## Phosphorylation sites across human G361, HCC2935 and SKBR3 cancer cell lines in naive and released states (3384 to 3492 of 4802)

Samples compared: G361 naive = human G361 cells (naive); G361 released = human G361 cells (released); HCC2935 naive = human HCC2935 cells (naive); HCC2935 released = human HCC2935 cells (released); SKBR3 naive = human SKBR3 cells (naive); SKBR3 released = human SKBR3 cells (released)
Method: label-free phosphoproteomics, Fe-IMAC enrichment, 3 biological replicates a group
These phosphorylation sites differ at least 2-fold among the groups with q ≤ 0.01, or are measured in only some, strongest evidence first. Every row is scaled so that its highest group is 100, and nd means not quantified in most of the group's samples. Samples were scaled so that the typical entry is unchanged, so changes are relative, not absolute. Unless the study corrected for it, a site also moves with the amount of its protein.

Gene,Site,Protein id,Protein name,G361 naive,G361 released,HCC2935 naive,HCC2935 released,SKBR3 naive,SKBR3 released
DDA1,S95,Q9BW61,DET1- and DDB1-associated protein 1,72,96,83,100,nd,40
TRAPPC14,S533,Q8WVR3,Trafficking protein particle complex subunit 14,nd,23,47,46,100,26
DDX17,S571,Q92841,Probable ATP-dependent RNA helicase DDX17,nd,29,nd,nd,63,100
ZNF687,T377,Q8N1G0,Zinc finger protein 687,99,100,42,46,44,44
OTUD3,S224,Q5T2D3,OTU domain-containing protein 3,100,nd,33,52,31,48
ICE1,S1903,Q9Y2F5,Little elongation complex subunit 1,63,59,100,85,31,36
POLDIP3,S368,Q9BY77,Polymerase delta-interacting protein 3,36,31,100,63,90,54
ENTREP3,S493,P81408,Protein ENTREP3,100,91,38,38,87,94
ZNF768,S144,Q9H5H4,Zinc finger protein 768,100,59,35,nd,nd,40
KNL1,S60,Q8NG31,Outer kinetochore KNL1 complex subunit KNL1,53,34,50,54,38,100
UBTD1,S164,Q9HAC8,Ubiquitin domain-containing protein 1,nd,nd,86,100,38,33
SRRM2,S1674,Q9UQ35,Serine/arginine repetitive matrix protein 2,100,82,nd,40,44,47
TASOR2,S685,Q5VWN6,Protein TASOR 2,73,100,nd,nd,39,39
HNRNPA2B1,S259,P22626,Heterogeneous nuclear ribonucleoproteins A2/B1,44,40,64,nd,76,100
EMD,S8,P50402,Emerin,nd,35,nd,nd,95,100
LIMCH1,S377,Q9UPQ0,LIM and calponin homology domains-containing protein 1,nd,nd,50,69,86,100
TEX2,S222,Q8IWB9,Testis-expressed protein 2,30,46,33,44,100,89
ARHGAP12,T639,Q8IWW6,Rho GTPase-activating protein 12,nd,32,52,38,47,100
PTPN1,S50,P18031,Tyrosine-protein phosphatase non-receptor type 1,100,68,nd,32,nd,nd
ARNT,S77,P27540,Aryl hydrocarbon receptor nuclear translocator,100,93,36,nd,32,36
ZNF462,S2172,Q96JM2,Zinc finger protein 462,100,81,33,42,nd,nd
LAD1,S121,O00515,Ladinin-1,nd,nd,63,34,90,100
BACC1,S96,Q8IXM2,BPTF-associated chromatin complex component 1,100,82,nd,nd,46,55
INO80B,S132,Q9C086,INO80 complex subunit B,43,43,49,35,83,100
MDN1,T4898,Q9NU22,Midasin,nd,100,46,39,86,58
CIAPIN1,S182,Q6FI81,Anamorsin,33,36,100,nd,nd,nd
BRD8,S579,Q9H0E9,Bromodomain-containing protein 8,nd,100,nd,40,40,34
STRIP1,S59,Q5VSL9,Striatin-interacting protein 1,36,28,75,72,100,nd
NOB1,S201,Q9ULX3,RNA-binding protein NOB1,88,100,38,nd,86,93
HDAC7,S155,Q8WUI4,Histone deacetylase 7,42,36,100,88,nd,nd
SHB,S310,Q15464,SH2 domain-containing adapter protein B,nd,35,56,nd,100,94
VPS50,S498,Q96JG6,Syndetin,44,39,100,74,35,43
CEP170B,S492,Q9Y4F5,Centrosomal protein of 170 kDa protein B,40,31,100,65,nd,30
CTDP1,S839,Q9Y5B0,RNA polymerase II subunit A C-terminal domain phosphatase,100,89,34,42,32,38
MAP1B,S1265,P46821,Microtubule-associated protein 1B,28,22,49,100,nd,nd
MARK3,S419,P27448,MAP/microtubule affinity-regulating kinase 3,nd,31,nd,74,98,100
SON,S1026,P18583,Protein SON,95,81,48,39,100,100
THOC5,T328,Q13769,THO complex subunit 5,100,40,nd,33,42,nd
TENT2,S95,Q6PIY7,Poly(A) RNA polymerase GLD2,96,100,33,nd,64,nd
TRAF3IP1,S476,Q8TDR0,TRAF3-interacting protein 1,100,80,35,43,42,35
RPL23A,S43,P62750,Large ribosomal subunit protein uL23,86,100,37,36,42,51
PSEN1,S43,P49768,Presenilin-1,49,36,84,nd,nd,100
GPS1,T479,Q13098,COP9 signalosome complex subunit 1,31,nd,92,97,nd,100
MCM2,S40,P49736,DNA replication licensing factor MCM2,32,40,100,88,34,32
SH3GL1/SH3GL3/SH3GL2,S2,Q99961,Endophilin-A2,nd,40,nd,98,83,100
CLTC,S1494,Q00610,Clathrin heavy chain 1,92,100,70,82,31,41
DIDO1,S805 and/or S809,Q9BTC0,Death-inducer obliterator 1,88,100,44,37,46,49
ZNF318,S136,Q5VUA4,Zinc finger protein 318,87,85,98,100,44,52
LIN52,S53,Q52LA3,Protein lin-52 homolog,nd,30,100,nd,nd,nd
SSH3,S87,Q8TE77,Protein phosphatase Slingshot homolog 3,29,19,nd,100,nd,nd
MAP1B,S1378,P46821,Microtubule-associated protein 1B,26,16,nd,100,nd,nd
CDC25B,S323,P30305,M-phase inducer phosphatase 2,31,nd,nd,nd,45,100
CDC42SE1,S74,Q9NRR8,CDC42 small effector protein 1,nd,nd,nd,31,100,nd
DBN1,T346,Q16643,Drebrin,48,58,nd,100,nd,29
ARHGEF12,T736,Q9NZN5,Rho guanine nucleotide exchange factor 12,35,34,62,72,86,100
MKI67,S648,P46013,Proliferation marker protein Ki-67,41,36,100,76,nd,nd
ERCC6L,S14,Q2NKX8,DNA excision repair protein ERCC-6-like,100,64,53,nd,31,nd
THOC2,S1514,Q8NI27,THO complex subunit 2,100,13,nd,nd,nd,nd
LEMD2,S166,Q8NC56,LEM domain-containing protein 2,100,82,38,43,80,57
PAN3,S354,Q58A45,PAN2-PAN3 deadenylation complex subunit PAN3,100,66,34,37,36,36
MTMR6,S561,Q9Y217,"Phosphatidylinositol-3,5-bisphosphate 3-phosphatase MTMR6",61,38,47,71,99,100
VCL,S272,P18206,Vinculin,nd,nd,80,100,32,38
MED26,S7,O95402,Mediator of RNA polymerase II transcription subunit 26,100,70,nd,30,32,nd
RAB5C,S124,P51148,Ras-related protein Rab-5C,40,53,41,nd,100,89
IWS1,S287,Q96ST2,Protein IWS1 homolog,84,100,39,42,57,52
ZMYND8,S655,Q9ULU4,MYND-type zinc finger-containing chromatin reader ZMYND8,90,100,47,49,49,43
GOLGA4,S266,Q13439,Golgin subfamily A member 4,nd,100,30,nd,nd,nd
TMPO,S424,P42166,"Lamina-associated polypeptide 2, isoform alpha",nd,nd,43,45,89,100
PRR5,S240,P85299,Proline-rich protein 5,77,nd,nd,33,94,100
TMPO,S351,P42166,"Lamina-associated polypeptide 2, isoform alpha",42,nd,56,60,92,100
MICALL1,S486,Q8N3F8,MICAL-like protein 1,64,57,100,94,52,39
ATRIP,S224,Q8WXE1,ATR-interacting protein,56,65,52,42,100,99
PPP6R3,T631,Q5H9R7,Serine/threonine-protein phosphatase 6 regulatory subunit 3,100,89,33,32,43,61
RPS27,S11,P42677,Small ribosomal subunit protein eS27,100,73,35,42,82,72
ZZZ3,S82,Q8IYH5,ZZ-type zinc finger-containing protein 3,nd,nd,37,nd,100,91
FHOD1,S367,Q9Y613,FH1/FH2 domain-containing protein 1,nd,52,95,100,43,41
EBAG9,S36,O00559,Receptor-binding cancer antigen expressed on SiSo cells,51,49,35,42,100,92
ANKRD13D,S552 and/or T556,Q6ZTN6,Ankyrin repeat domain-containing protein 13D,60,69,46,38,90,100
INTS13,S626,Q9NVM9,Integrator complex subunit 13,100,69,32,39,nd,nd
MARK2,S631,Q7KZI7,Serine/threonine-protein kinase MARK2,nd,30,39,nd,100,93
PSMA5,S56,P28066,Proteasome subunit alpha type-5,39,34,100,76,nd,nd
MTCL1,S1812 and/or S1814,Q9Y4B5,Microtubule cross-linking factor 1,62,100,33,40,nd,nd
BAZ1A,T731,Q9NRL2,Bromodomain adjacent to zinc finger domain protein 1A,47,42,86,71,90,100
MKI67,T2231,P46013,Proliferation marker protein Ki-67,nd,37,93,nd,nd,100
COPA,S173,P53621,Coatomer subunit alpha,53,48,71,98,95,100
TP53BP1,S380,Q12888,TP53-binding protein 1,100,83,nd,79,37,40
BUD13,T123,Q9BRD0,BUD13 homolog,81,100,31,nd,50,39
DOCK7,S1438,Q96N67,Dedicator of cytokinesis protein 7,49,46,34,49,100,74
FNBP4,T479,Q8N3X1,Formin-binding protein 4,84,100,38,50,nd,36
TBC1D4,T642,O60343,TBC1 domain family member 4,100,87,44,51,97,55
PAK4,T207,O96013,Serine/threonine-protein kinase PAK 4,100,96,36,33,38,51
ARHGEF40,T371,Q8TER5,Rho guanine nucleotide exchange factor 40,95,100,35,36,nd,nd
SART1,S448,O43290,U4/U6.U5 tri-snRNP-associated protein 1,100,80,73,72,49,47
RALGAPA1,T1002,Q6GYQ0,Ral GTPase-activating protein subunit alpha-1,nd,62,37,39,93,100
WDR7,T926,Q9Y4E6,WD repeat-containing protein 7,100,nd,nd,nd,33,36
PPP1R13L,S113,Q8WUF5,RelA-associated inhibitor,nd,nd,73,94,100,29
RAB3IL1,S168,Q8TBN0,Guanine nucleotide exchange factor for Rab-3A,100,78,32,45,nd,nd
BRWD1,S1475,Q9NSI6,Bromodomain and WD repeat-containing protein 1,100,75,nd,37,35,48
CEP152,S1461,O94986,Centrosomal protein of 152 kDa,98,100,42,nd,37,40
CAMK2G,T287,Q13555,Calcium/calmodulin-dependent protein kinase type II subunit gamma,nd,nd,32,nd,41,100
RPRD2,S593,Q5VT52,Regulation of nuclear pre-mRNA domain-containing protein 2,93,100,nd,46,44,nd
TBC1D10B,S661,Q4KMP7,TBC1 domain family member 10B,nd,30,100,64,92,96
HNRNPL,S185,P14866,Heterogeneous nuclear ribonucleoprotein L,80,75,78,100,45,46
RAB11FIP2,S277,Q7L804,Rab11 family-interacting protein 2,100,79,67,97,40,49
NELFE,S179,P18615,Negative elongation factor E,32,100,nd,nd,35,12
MISP,S397,Q8IVT2,Mitotic interactor and substrate of PLK1,nd,nd,27,30,100,88
RABGAP1,S360,Q9Y3P9,Rab GTPase-activating protein 1,53,36,100,nd,68,48
IQSEC1,S89,Q6DN90,IQ motif and SEC7 domain-containing protein 1,41,30,32,32,48,100
LARP4,S722,Q71RC2,La-related protein 4,98,100,55,49,96,83